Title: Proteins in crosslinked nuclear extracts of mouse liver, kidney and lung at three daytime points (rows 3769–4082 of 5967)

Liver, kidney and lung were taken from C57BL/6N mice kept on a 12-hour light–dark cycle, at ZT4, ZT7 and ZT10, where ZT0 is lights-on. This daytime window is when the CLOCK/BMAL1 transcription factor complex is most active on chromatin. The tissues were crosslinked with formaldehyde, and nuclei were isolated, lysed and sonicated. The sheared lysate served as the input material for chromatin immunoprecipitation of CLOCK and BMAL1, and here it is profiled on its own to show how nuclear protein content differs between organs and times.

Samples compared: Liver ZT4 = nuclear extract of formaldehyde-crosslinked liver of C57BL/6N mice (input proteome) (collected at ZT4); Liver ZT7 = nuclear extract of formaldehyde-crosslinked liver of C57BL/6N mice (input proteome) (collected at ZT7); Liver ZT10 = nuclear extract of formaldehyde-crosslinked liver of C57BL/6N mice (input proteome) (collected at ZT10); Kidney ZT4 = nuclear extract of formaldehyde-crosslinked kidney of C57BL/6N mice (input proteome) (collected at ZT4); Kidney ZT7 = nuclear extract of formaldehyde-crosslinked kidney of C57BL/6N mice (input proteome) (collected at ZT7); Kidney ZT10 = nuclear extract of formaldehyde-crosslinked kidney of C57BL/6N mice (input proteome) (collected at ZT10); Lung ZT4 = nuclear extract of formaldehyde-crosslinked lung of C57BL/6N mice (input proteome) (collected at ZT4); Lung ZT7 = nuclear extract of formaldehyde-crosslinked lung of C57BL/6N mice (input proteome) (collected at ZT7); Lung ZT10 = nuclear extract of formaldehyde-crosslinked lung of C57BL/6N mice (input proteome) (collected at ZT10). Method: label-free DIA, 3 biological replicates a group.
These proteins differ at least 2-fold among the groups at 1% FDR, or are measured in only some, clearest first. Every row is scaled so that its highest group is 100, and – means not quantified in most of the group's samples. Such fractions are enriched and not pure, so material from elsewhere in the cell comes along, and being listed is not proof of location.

gene,protein_name,Liver ZT4,Liver ZT7,Liver ZT10,Kidney ZT4,Kidney ZT7,Kidney ZT10,Lung ZT4,Lung ZT7,Lung ZT10
Nagk,N-acetyl-D-glucosamine kinase,45,42,56,76,68,100,59,83,42
Chuk,Inhibitor of nuclear factor kappa-B kinase subunit alpha,50,65,95,40,51,100,33,28,38
Tdrp,Testis development-related protein,36,28,48,84,100,40,23,26,32
Fabp7,"Fatty acid-binding protein, brain",52,40,91,85,100,85,–,–,–
Otub1,Ubiquitin thioesterase OTUB1,45,61,57,100,96,92,60,59,35
Ctnnbl1,Beta-catenin-like protein 1,86,100,63,68,68,46,50,40,56
Rbm39,RNA-binding protein 39,87,100,54,64,83,59,50,41,57
Gcn1,Stalled ribosome sensor GCN1,69,100,85,27,39,47,27,27,39
Chmp1a,Charged multivesicular body protein 1a,52,26,72,100,81,42,68,70,47
Eeig2,EEIG family member 2,100,–,–,–,–,–,23,22,25
Mcts1,Malignant T-cell-amplified sequence 1,77,80,100,32,41,55,54,59,50
Mtrf1l,"Peptide chain release factor 1-like, mitochondrial",59,49,55,100,97,91,39,33,25
Cdh3,Cadherin-3,–,–,–,100,54,29,25,32,22
Rab22a,Ras-related protein Rab-22A,39,31,41,84,47,100,65,75,71
Vcpip1,Deubiquitinating protein VCPIP1,83,100,90,42,50,59,51,53,52
Drg1,Developmentally-regulated GTP-binding protein 1,62,100,89,32,34,52,32,30,34
Ptdss1,Phosphatidylserine synthase 1,64,74,100,30,33,87,46,38,47
Selenoh,Selenoprotein H,39,35,27,49,30,38,64,65,100
Arpc1b,Actin-related protein 2/3 complex subunit 1B,37,48,70,23,26,55,100,90,99
Phc3,Polyhomeotic-like protein 3,30,34,–,100,95,46,22,25,43
Ccser2,Serine-rich coiled-coil domain-containing protein 2,25,24,50,68,85,45,64,86,100
Nars1,"Asparagine--tRNA ligase, cytoplasmic",60,54,100,24,36,47,40,39,35
Eml6,Echinoderm microtubule-associated protein-like 6,–,–,–,35,–,–,100,71,80
Dhrsx,Polyprenol dehydrogenase,65,61,100,61,39,37,30,26,20
Prkab2,5'-AMP-activated protein kinase subunit beta-2,33,24,32,37,38,33,100,94,89
Nmd3,60S ribosomal export protein NMD3,–,30,–,–,21,49,76,100,54
Paxx,Protein PAXX,88,60,100,26,31,–,43,43,48
Eipr1,EARP and GARP complex-interacting protein 1,29,38,21,100,60,54,47,53,45
Cwf19l1,CWF19-like protein 1,83,100,85,35,39,75,49,45,39
Ighg3,"Isoform of A0A1Y7VJN6, Immunoglobulin heavy constant gamma 3",34,24,65,100,86,61,57,57,75
Aif1l,Allograft inflammatory factor 1-like,–,–,–,100,46,37,–,–,–
Arl15,ADP-ribosylation factor-like protein 15,–,–,64,52,32,39,91,100,99
Itsn2,Intersectin-2,46,53,42,51,78,62,86,83,100
Lrrc14,Leucine-rich repeat-containing protein 14,–,31,51,–,29,100,33,30,21
Fmc1,Protein FMC1 homolog,39,24,29,100,40,58,–,12,–
Tmem143,Transmembrane protein 143,27,21,32,44,39,100,38,24,29
Lars1,"Leucine--tRNA ligase, cytoplasmic",65,81,100,22,36,54,45,46,50
Mcm3,DNA replication licensing factor MCM3,47,54,37,36,36,46,100,64,60
Sh3kbp1,SH3 domain-containing kinase-binding protein 1,21,12,35,100,42,63,61,61,63
Ogdhl,oxoglutarate dehydrogenase (succinyl-transferring),28,–,–,49,49,100,26,38,21
Ube2n,Ubiquitin-conjugating enzyme E2 N,24,29,35,100,95,33,70,74,34
Tgfbr3,Transforming growth factor beta receptor type 3,–,–,–,50,–,27,74,100,93
Ubtf,Nucleolar transcription factor 1,100,86,52,72,87,34,55,36,71
Exoc3,Exocyst complex component 3,36,45,38,61,80,100,58,66,80
C8a,Complement component C8 alpha chain,38,54,58,51,60,32,93,100,38
Nhsl3,NHS-like protein 3,90,100,72,97,90,46,37,49,51
Gpr89,Golgi pH regulator,–,100,–,–,–,–,–,14,–
Dgkh,Diacylglycerol kinase eta,–,–,–,–,27,–,90,94,100
Tmem120a,Transmembrane protein 120A,39,47,83,34,41,100,17,19,23
Tnni3,"Troponin I, cardiac muscle",–,–,–,–,–,–,100,21,42
Scrib,Protein scribble homolog,75,79,44,55,64,34,73,74,100
Pld1,Phospholipase D1,–,25,–,20,19,31,82,92,100
Exoc6b,Exocyst complex component 6B,28,40,58,46,40,73,77,68,100
Cdc26,Anaphase-promoting complex subunit CDC26,38,31,19,100,60,34,65,64,48
Tf,Serotransferrin,64,59,79,76,39,35,77,100,65
Pak4,Serine/threonine-protein kinase PAK 4,29,40,28,36,35,49,59,61,100
Nup98,Nuclear pore complex protein Nup98-Nup96,96,100,62,67,81,64,52,41,58
Sptlc1,Serine palmitoyltransferase 1,25,30,44,39,38,87,87,95,100
Cobl,Protein cordon-bleu,49,84,31,50,53,47,85,82,100
Slc26a1,Sulfate anion transporter 1,66,77,100,23,23,76,–,–,–
Slc17a3,"Solute carrier family 17 (sodium phosphate), member 3",–,20,–,42,66,100,–,–,–
Bend5,BEN domain-containing protein 5,–,–,–,72,100,–,16,–,–
Coq8b,"Atypical kinase COQ8B, mitochondrial",100,82,89,77,87,87,45,51,40
Lratd2,LRAT domain containing 1,36,25,60,100,69,82,93,80,62
Parp12,Protein mono-ADP-ribosyltransferase PARP12,51,100,96,14,16,28,33,28,43
Tarbp2,RISC-loading complex subunit TARBP2,67,100,89,55,48,55,30,38,–
Rwdd4,RWD domain-containing protein 4,27,42,31,100,66,21,35,31,18
Atp2a1,Sarcoplasmic/endoplasmic reticulum calcium ATPase 1,–,–,17,–,–,–,100,–,12
Gc,Vitamin D-binding protein,54,48,54,71,40,26,90,100,49
Park7,Parkinson disease protein 7 homolog,43,33,64,100,91,44,64,71,36
Gbp7,Guanylate-binding protein 7,48,40,84,31,32,44,100,87,81
Lrrfip2,Leucine-rich repeat flightless-interacting protein 2,73,74,43,66,56,26,76,68,100
Phldb2,Pleckstrin homology-like domain family B member 2,36,46,35,49,72,47,67,58,100
Celf1,CUGBP Elav-like family member 1,74,100,90,50,68,61,39,39,46
Sec16a,Protein transport protein Sec16A,91,100,94,64,75,55,45,45,51
Camsap2,Calmodulin-regulated spectrin-associated protein 2,26,48,76,70,64,77,79,87,100
Qki,KH domain-containing RNA-binding protein QKI,61,78,31,73,53,25,97,100,100
Fig4,Polyphosphoinositide phosphatase,25,58,74,40,40,100,44,42,52
Armc10,Armadillo repeat-containing protein 10,–,46,–,49,36,74,88,100,94
Gsdme,Gasdermin-E,–,38,43,71,62,100,22,24,–
Epcam,Epithelial cell adhesion molecule,–,–,–,100,68,57,60,58,31
Nckap1,Nck-associated protein 1,23,27,31,24,37,53,69,64,100
Gpc3,Glypican-3,–,–,–,61,37,29,69,100,71
C8b,Complement component C8 beta chain,34,87,74,38,48,23,90,100,–
Luc7l3,Luc7-like protein 3,100,93,56,84,95,46,41,40,59
Ppan,Suppressor of SWI4 1 homolog,75,100,71,–,33,28,21,–,38
Aftph,Aftiphilin,41,50,40,95,100,64,34,47,48
Gdi2,Rab GDP dissociation inhibitor beta,31,25,78,48,72,71,93,100,66
Dnajc1,DnaJ homolog subfamily C member 1,60,100,54,34,32,30,44,42,47
Lemd2,LEM domain-containing protein 2,52,48,33,71,58,48,76,63,100
Rbm19,Probable RNA-binding protein 19,100,88,70,27,38,31,24,26,30
Smu1,WD40 repeat-containing protein SMU1,66,100,45,49,46,57,33,27,44
Ndufa3,NADH dehydrogenase [ubiquinone] 1 alpha subcomplex subunit 3,27,–,100,66,96,96,48,54,35
Sap18,Histone deacetylase complex subunit SAP18,92,100,46,90,75,35,40,42,43
U2af2,Splicing factor U2AF 65 kDa subunit,98,100,53,63,69,40,42,44,53
Rrp1,Ribosomal RNA processing protein 1 homolog A,100,68,58,57,82,32,35,31,35
Igfbp6,Insulin-like growth factor-binding protein 6,–,–,–,45,30,42,76,72,100
Hbq1b,Globin d1,27,60,–,52,34,12,100,94,56
Ppp2r5d,Serine/threonine-protein phosphatase 2A 56 kDa regulatory subunit,49,73,58,42,66,40,87,99,100
Mettl7a2,Methyltransferase like 7A3,–,–,–,23,31,100,–,–,–
Map1lc3b,Microtubule-associated protein 1 light chain 3 beta,35,31,42,96,75,37,100,81,61
Mep1a,Meprin A subunit alpha,–,–,–,83,100,39,–,–,–
Akr1c12,Aldo-keto reductase a,61,58,100,–,–,–,–,29,–
Irf2bpl,Probable E3 ubiquitin-protein ligase IRF2BPL,49,39,32,86,100,56,66,74,84
Them7,Novel Thioesterase superfamily domain and Saposin A-type domain containing protein (0610012H03Rik),–,–,–,90,100,35,–,–,–
Atpaf2,ATP synthase mitochondrial F1 complex assembly factor 2,32,27,66,59,60,100,32,30,–
Acot11,Acyl-coenzyme A thioesterase 11,13,30,41,64,77,100,52,48,49
Glb1l2,Beta-galactosidase-1-like protein 2,–,–,100,15,24,39,–,–,–
Ddx1,ATP-dependent RNA helicase DDX1,93,100,84,54,72,66,44,43,52
Trabd,TraB domain-containing protein,63,75,100,36,29,88,35,39,37
Eef1b,Elongation factor 1-beta,100,92,82,52,52,26,61,51,50
Pnliprp1,Inactive pancreatic lipase-related protein 1,34,23,100,–,12,–,–,44,–
Snx24,Sorting nexin-24,71,93,73,100,80,89,39,45,33
Scaf1,"Splicing factor, arginine/serine-rich 19",98,81,44,38,84,42,52,66,100
Elovl2,Very long chain fatty acid elongase 2,33,61,100,–,–,11,–,–,–
Itgal,Integrin alpha-L,23,38,40,–,–,–,85,100,60
Arhgap17,Rho GTPase-activating protein 17,52,53,43,62,69,59,92,100,97
Nrbp2,Nuclear receptor-binding protein 2,41,33,74,33,37,77,100,91,92
Emd,Emerin,45,34,32,61,50,31,96,100,97
Clock,Circadian locomoter output cycles protein kaput,100,94,93,79,68,–,28,35,35
Alkbh3,Alpha-ketoglutarate-dependent dioxygenase alkB homolog 3,42,62,39,100,62,27,37,33,22
Phpt1,14 kDa phosphohistidine phosphatase,44,25,61,91,74,100,50,62,27
Rab1b,Ras-related protein Rab-1B,43,35,48,100,55,86,61,94,55
Nckap5,NCK-associated protein 5,23,–,46,–,13,–,86,68,100
Cnst,Consortin,–,–,29,33,41,37,85,84,100
Znf629,Zinc finger protein 629,–,100,–,52,61,73,30,26,42
Phyhip,Phytanoyl-CoA hydroxylase-interacting protein,–,–,–,44,26,100,–,–,–
Nudt3,Diphosphoinositol polyphosphate phosphohydrolase 1,–,–,–,–,28,20,44,100,37
Plin5,Perilipin-5,90,100,62,–,23,–,–,–,–
Cers2,Ceramide synthase 2,74,72,100,24,18,40,34,45,52
Ciao1,Probable cytosolic iron-sulfur protein assembly protein CIAO1,88,100,76,84,62,60,39,52,34
Lbr,Delta(14)-sterol reductase LBR,38,44,32,38,48,44,67,58,100
Usp12,Ubiquitin carboxyl-terminal hydrolase 12,43,51,37,50,55,88,86,100,80
Hccs,Holocytochrome c-type synthase,43,26,59,100,64,85,45,56,41
Dnm1,Dynamin-1,42,37,79,24,28,34,87,77,100
Tmem9,Proton-transporting V-type ATPase complex assembly regulator TMEM9,49,19,28,100,64,48,–,67,42
Scarf1,Scavenger receptor class F member 1,36,23,32,49,23,–,94,81,100
Cdk13,Cyclin-dependent kinase 13,79,100,64,50,74,36,44,43,53
Nme1,Nucleoside diphosphate kinase A,52,45,67,93,83,100,43,53,33
Enah,Protein enabled homolog,–,–,–,100,66,35,53,52,53
Daam2,Disheveled-associated activator of morphogenesis 2,–,–,–,34,40,39,85,75,100
Clcn3,H(+)/Cl(-) exchange transporter 3,–,–,34,48,45,100,24,36,29
Aox2,Aldehyde oxidase 2,–,43,100,–,–,19,38,33,–
Hist1h2af,Histone H2A type 1-F,78,62,41,75,62,46,80,81,100
Dync2h1,Cytoplasmic dynein 2 heavy chain 1,–,–,100,34,47,75,32,29,50
Nr1h4,Bile acid receptor,93,100,68,44,91,19,–,–,–
Ppp2r5a,Serine/threonine-protein phosphatase 2A 56 kDa regulatory subunit alpha isoform,45,49,66,33,40,57,100,88,79
Slc2a2,"Solute carrier family 2, facilitated glucose transporter member 2",71,78,100,22,31,33,–,–,–
Ano1,Anoctamin-1,–,–,–,–,–,16,100,95,99
H2-Q10,"H-2 class I histocompatibility antigen, Q10 alpha chain",100,86,76,71,45,26,80,90,39
Folh1,Glutamate carboxypeptidase 2,–,–,–,52,43,100,22,–,–
Lipt1,"Lipoyl amidotransferase LIPT1, mitochondrial",78,76,100,43,27,52,–,–,–
Flt4,Vascular endothelial growth factor receptor 3,100,58,62,53,19,–,47,38,62
Klf12,Krueppel-like factor 12,100,98,66,50,55,26,–,48,39
Phf5a,PHD finger-like domain-containing protein 5A,62,84,27,100,64,44,31,28,27
Npm3,Nucleoplasmin-3,51,63,26,100,87,27,35,44,39
Kdelr2,ER lumen protein-retaining receptor 2,43,90,100,–,13,43,29,34,52
Rrp1b,Ribosomal RNA processing protein 1 homolog B,78,100,54,49,51,18,25,24,40
Rbm25,RNA-binding protein 25,100,94,64,46,69,49,44,38,52
Ripk3,Receptor-interacting serine/threonine-protein kinase 3,–,34,–,–,–,22,87,100,73
Adgrg1,Adhesion G-protein coupled receptor G1,–,–,–,100,53,36,30,53,33
Phf3,PHD finger protein 3,96,100,57,76,98,54,47,39,47
Rps29,Small ribosomal subunit protein uS14,86,100,63,98,57,38,33,36,35
Plscr2,Phospholipid scramblase 2,–,–,–,67,53,100,19,37,30
Vars2,"Valine--tRNA ligase, mitochondrial",80,54,92,50,57,100,36,41,33
Adprs,ADP-ribosylhydrolase ARH3,–,–,21,51,50,31,42,100,51
Apool,MICOS complex subunit Mic27,58,33,61,64,57,100,42,42,36
H2bc12,Histone H2B type 1-K,33,95,25,79,61,100,41,58,77
Nsd3,Histone-lysine N-methyltransferase NSD3,100,98,63,64,81,52,57,37,59
Gatad2a,Transcriptional repressor p66 alpha,100,100,54,78,86,53,46,38,63
Ncoa5,Nuclear receptor coactivator 5,61,84,45,83,100,85,50,49,68
Ranbp10,Ran-binding protein 10,85,100,89,39,41,54,61,63,58
Psip1,PC4 and SFRS1-interacting protein,76,100,27,58,56,24,44,38,60
Snrpb2,U2 small nuclear ribonucleoprotein B'',42,100,22,59,32,24,21,24,20
Pdia4,Protein disulfide-isomerase A4,92,64,100,58,38,48,64,89,60
Cdk9,Cyclin-dependent kinase 9,74,100,47,54,48,45,36,33,36
Glrx3,Glutaredoxin-3,65,75,92,100,88,78,54,48,35
Vps8,Vacuolar protein sorting-associated protein 8 homolog,22,41,43,30,43,100,48,43,59
Phactr4,Phosphatase and actin regulator 4,27,44,19,100,80,60,56,85,55
Agpat1,1-acyl-sn-glycerol-3-phosphate acyltransferase alpha,33,34,36,56,32,100,43,43,33
Rasa1,RAS p21 protein activator 1,39,67,69,28,51,70,87,82,100
Cyp20a1,Cytochrome P450 20A1,40,37,62,39,29,56,95,100,80
Ckap5,Cytoskeleton-associated protein 5,37,41,44,28,38,41,68,61,100
Tsc22d4,TSC22 domain family protein 4,–,–,–,100,70,20,77,74,88
Ccdc174,Coiled-coil domain-containing protein 174,55,100,36,92,100,71,45,31,60
Glt1d1,Glycosyltransferase 1 domain-containing protein 1,93,85,100,28,37,–,–,–,–
Xrn2,5'-3' exoribonuclease 2,100,86,78,34,56,45,58,53,76
Agxt2,"Alanine--glyoxylate aminotransferase 2, mitochondrial",47,26,100,37,37,69,–,–,–
Psmb5,Proteasome subunit beta type-5,26,34,52,37,35,100,34,51,24
Dnajc3,DnaJ homolog subfamily C member 3,100,79,97,58,39,54,59,66,50
Btf3,Transcription factor BTF3,100,77,65,78,62,28,32,36,37
Med25,Mediator of RNA polymerase II transcription subunit 25,77,76,53,95,100,63,57,49,40
Sds,L-serine dehydratase/L-threonine deaminase,47,40,100,–,–,–,–,–,–
Cast,Calpastatin,42,40,32,54,34,29,81,100,78
Emc7,Endoplasmic reticulum membrane protein complex subunit 7,97,100,71,79,65,39,41,40,49
Dcun1d2,DCN1-like protein 2,26,31,41,100,54,65,61,50,41
Upf2,Regulator of nonsense transcripts 2,75,100,84,42,43,52,49,41,60
Def6,Differentially expressed in FDCP 6,–,–,–,31,42,27,100,75,64
Tmed4,Transmembrane emp24 domain-containing protein 4,56,31,50,100,64,68,55,51,32
Hsd17b12,Very-long-chain 3-oxoacyl-CoA reductase,52,100,83,19,19,45,36,42,39
Os9,Protein OS-9,100,40,63,58,34,30,43,36,36
Gda,Guanine deaminase,32,31,61,–,19,–,63,100,61
Pdhx,"Pyruvate dehydrogenase protein X component, mitochondrial",79,41,67,100,99,69,41,44,36
Rrm1,Ribonucleoside-diphosphate reductase large subunit,70,72,95,25,37,74,100,87,89
Fmnl1,Formin-like protein 1,–,–,–,41,53,56,96,81,100
Snrnp70,U1 small nuclear ribonucleoprotein 70 kDa,77,96,38,100,84,36,33,36,41
Prkce,Protein kinase C epsilon type,35,18,30,22,44,45,100,67,88
2410002F23Rik,"Isoform of Q3TE80, RIKEN cDNA 2410002F23 gene",22,–,–,75,100,75,57,51,46
Pml,Protein PML,100,82,63,53,61,42,46,44,59
St7,Suppressor of tumorigenicity 7 protein,57,100,70,–,20,43,46,46,72
Mff,Mitochondrial fission factor,57,33,42,100,52,78,90,82,65
Cpa3,Mast cell carboxypeptidase A,–,–,28,100,38,60,73,38,49
Vcan,Versican core protein,67,–,74,21,–,100,36,41,51
Mphosph6,M-phase phosphoprotein 6,77,100,33,93,79,38,26,29,31
Fads3,Fatty acid desaturase 3,–,–,–,24,26,100,43,71,68
Nectin3,Nectin-3,25,28,21,100,72,42,51,49,43
Kpna6,Importin subunit alpha-7,62,100,61,52,63,44,44,49,42
Eml4,Echinoderm microtubule-associated protein-like 4,72,90,87,45,40,89,92,100,93
Ddhd2,Triacylglycerol hydrolase DDHD2,58,100,28,93,43,83,77,88,49
Prkcz,Protein kinase C zeta type,–,29,22,37,33,52,78,82,100
Nap1l4,Nucleosome assembly protein 1-like 4,29,46,27,78,64,44,87,100,63
Cpt1a,"Carnitine O-palmitoyltransferase 1, liver isoform",42,34,80,26,37,100,16,19,18
Sec14l1,SEC14-like protein 1,39,37,38,35,31,48,81,100,81
Fgd4,"FYVE, RhoGEF and PH domain-containing protein 4",80,74,73,78,100,92,39,36,64
Atp7b,Copper-transporting ATPase 2,97,70,96,36,43,100,69,52,71
Slc22a12,Solute carrier family 22 member 12,–,–,–,35,56,100,–,–,–
Vmp1,Vacuole membrane protein 1,51,59,100,31,26,56,39,39,37
Rbx1,E3 ubiquitin-protein ligase RBX1,39,100,53,54,47,37,38,17,32
Tgfbr2,TGF-beta receptor type-2,62,61,100,77,23,20,27,32,29
Optn,Optineurin,86,100,67,47,47,38,43,41,45
H1-0,Histone H1.0,51,66,44,100,95,56,40,46,74
Rtcb,RNA-splicing ligase RtcB homolog,79,93,100,56,83,73,49,48,47
Acsl3,Fatty acid CoA ligase Acsl3,74,56,100,31,32,65,23,29,55
Nphs1,Nephrin,100,–,–,98,86,38,–,–,–
Ighg1,Ig gamma-1 chain C region secreted form,–,–,33,100,–,25,61,35,57
Kifc3,Kinesin-like protein KIFC3,–,–,–,24,44,40,50,100,59
Ago2,Protein argonaute-2,34,52,65,18,31,57,66,69,100
Nhsl2,NHS-like protein 2,–,–,–,69,100,45,43,46,79
Lzts2,Leucine zipper putative tumor suppressor 2,–,37,–,47,49,42,74,54,100
Dusp28,Dual specificity phosphatase 28,100,84,88,70,61,–,–,24,–
Slc37a4,"Isoform of Q9D1F9, Solute carrier family 37 (glucose-6-phosphate transporter), member 4",62,92,100,29,30,71,–,–,–
Aup1,Lipid droplet-regulating VLDL assembly factor AUP1,81,62,100,30,41,53,44,50,51
Ift43,Intraflagellar transport protein 43 homolog,–,–,–,82,54,–,22,100,66
Surf4,Surfeit locus protein 4,39,90,100,23,24,37,41,57,41
Rbm42,RNA-binding protein 42,97,100,39,67,63,28,29,32,41
Med4,Mediator of RNA polymerase II transcription subunit 4,43,58,50,100,88,34,39,39,44
Il33,Interleukin-33,–,–,–,–,27,29,78,74,100
Inpp5b,"Type II inositol 1,4,5-trisphosphate 5-phosphatase",36,35,50,38,53,88,100,96,98
Iftap,Intraflagellar transport-associated protein,–,–,–,100,67,28,–,–,–
Cyp2a22,Cytochrome P450,100,21,43,–,–,–,–,–,14
Cfap418,Cilia- and flagella-associated protein 418,29,26,32,54,62,30,73,100,58
Rbm17,Splicing factor 45,82,100,45,67,62,41,41,34,38
Actr3,Actin-related protein 3,37,48,56,37,45,55,93,100,95
Eea1,Early endosome antigen 1,57,52,39,76,100,55,35,36,40
Ube2h,Ubiquitin-conjugating enzyme E2 H,40,42,44,71,61,24,100,94,47
Sdf2l1,Stromal cell-derived factor 2-like protein 1,72,100,45,58,24,32,40,47,34
Itpr1,"Inositol 1,4,5-trisphosphate-gated calcium channel ITPR1",26,30,29,46,48,100,24,24,37
Ecm1,Extracellular matrix protein 1,73,61,52,41,43,30,76,83,100
Eif2b4,Translation initiation factor eIF2B subunit delta,59,100,91,36,54,73,38,37,35
Ythdf3,YTH domain-containing family protein 3,76,100,76,96,73,70,40,44,44
G6pc1,Glucose-6-phosphatase catalytic subunit 1,26,53,32,29,21,100,–,–,–
Bzw1,eIF5-mimic protein 2,61,70,100,33,46,47,39,35,38
Mroh1,Maestro heat-like repeat-containing protein family member 1,24,35,33,40,49,100,22,23,29
Ythdc1,YTH domain-containing protein 1,79,93,58,49,78,100,45,32,57
Ube2e3,Ubiquitin-conjugating enzyme E2 E3,–,24,–,34,33,44,52,100,24
Pfdn1,Prefoldin subunit 1,34,25,33,100,81,41,73,74,47
Ppp2cb,Serine/threonine-protein phosphatase 2A catalytic subunit beta isoform,–,–,–,25,19,27,73,81,100
Eef1a1,Elongation factor 1-alpha 1,62,79,100,30,34,62,41,38,35
Rfk,Riboflavin kinase,60,51,71,100,80,99,49,54,38
Tmem201,Transmembrane protein 201,51,79,32,69,70,100,70,57,82
Afg3l1,Mitochondrial inner membrane m-AAA protease component AFG3L1,90,37,100,49,58,76,29,41,30
Agpat3,1-acyl-sn-glycerol-3-phosphate acyltransferase gamma,29,36,47,34,34,100,29,30,40
Maco1,Macoilin,90,84,100,60,68,48,37,55,52
Ube2b,Ubiquitin-conjugating enzyme E2 B,–,–,23,79,79,–,96,100,48
Sfpq,"Splicing factor, proline- and glutamine-rich",94,97,50,83,100,56,56,48,68
Prxl2a,Peroxiredoxin-like 2A,53,33,81,46,39,100,21,23,38
Hp,Haptoglobin,33,29,37,28,–,–,97,100,31
Ppp1ca,Serine/threonine-protein phosphatase PP1-alpha catalytic subunit,44,54,47,47,54,74,100,99,99
Rps6ka5,Ribosomal protein S6 kinase alpha-5,33,35,41,–,31,50,100,79,83
Cwc15,Spliceosome-associated protein CWC15 homolog,78,100,57,72,74,36,36,33,45
Cep85,Centrosomal protein of 85 kDa,100,50,73,22,39,25,41,–,–
Rbm5,RNA-binding protein 5,78,100,56,70,77,42,51,37,47
Bola1,BolA-like protein 1,45,33,40,100,59,39,33,44,21
Cfb,Complement factor B,44,58,57,67,39,68,85,100,69
Ric8a,Chaperone Ric-8A,41,43,56,38,59,78,100,86,78
Stxbp3,Syntaxin-binding protein 3,33,45,55,28,32,64,89,96,100
Tmub1,Transmembrane and ubiquitin-like domain-containing protein 1,27,28,32,100,61,72,66,57,41
Aktip,AKT-interacting protein,–,26,33,49,73,100,47,40,44
Slc25a12,"Electrogenic aspartate/glutamate antiporter SLC25A12, mitochondrial",26,34,44,39,48,100,65,59,48
Ndufaf3,NADH dehydrogenase [ubiquinone] 1 alpha subcomplex assembly factor 3,94,60,89,100,75,68,36,44,37
Ankrd28,Serine/threonine-protein phosphatase 6 regulatory ankyrin repeat subunit A,87,77,100,44,54,78,40,39,49
Robo2,Roundabout homolog 2,–,–,–,–,33,29,65,89,100
Rapgef6,"Isoform of Q5NCJ0, Rap guanine nucleotide exchange factor (GEF) 6",33,42,41,41,33,38,68,77,100
Rbm14,RNA-binding protein 14,96,100,65,73,92,71,51,45,65
Osbpl1a,Oxysterol-binding protein-related protein 1,55,67,100,55,50,55,28,34,32
Stat5a,Signal transducer and activator of transcription 5A,76,100,96,33,37,68,49,41,44
Rab34,Ras-related protein Rab-34,–,–,–,35,38,100,36,41,40
Sult3a1,Amine sulfotransferase,17,16,100,–,–,–,–,–,–
Alg5,Dolichyl-phosphate beta-glucosyltransferase,28,45,53,37,25,100,64,65,67
Pnisr,Arginine/serine-rich protein PNISR,93,100,47,64,77,51,37,33,52
Smyd1,Histone-lysine N-methyltransferase Smyd1,–,–,–,–,–,–,100,–,24
Srsf3,Serine/arginine-rich splicing factor 3,100,65,43,81,78,34,39,33,50
Arhgef10l,Rho guanine nucleotide exchange factor 10-like protein,71,100,84,41,43,81,36,35,32
Elmo2,Engulfment and cell motility protein 2,22,42,35,43,38,100,77,71,94
Ero1b,ERO1-like protein beta,69,39,100,–,–,–,26,29,–
Crim1,Cysteine-rich motor neuron 1 protein,–,–,–,61,54,35,98,84,100
Abcb7,"Iron-sulfur clusters transporter ABCB7, mitochondrial",70,30,100,40,33,89,27,29,25
Sh2d4b,SH2 domain-containing protein 4B,43,48,37,66,100,89,41,33,–
Fam20a,Pseudokinase FAM20A,100,83,89,30,–,–,–,–,–
Casq2,Calsequestrin-2,–,–,16,–,–,–,100,21,30
Scn7a,Sodium channel protein type 7 subunit alpha,–,–,–,–,29,–,65,79,100
Skic8,Superkiller complex protein 8,62,82,59,100,63,57,51,43,31
Inpp1,Inositol polyphosphate 1-phosphatase,54,51,100,47,49,43,83,98,64
Wac,WW domain-containing adapter protein with coiled-coil,100,88,44,79,88,46,35,31,48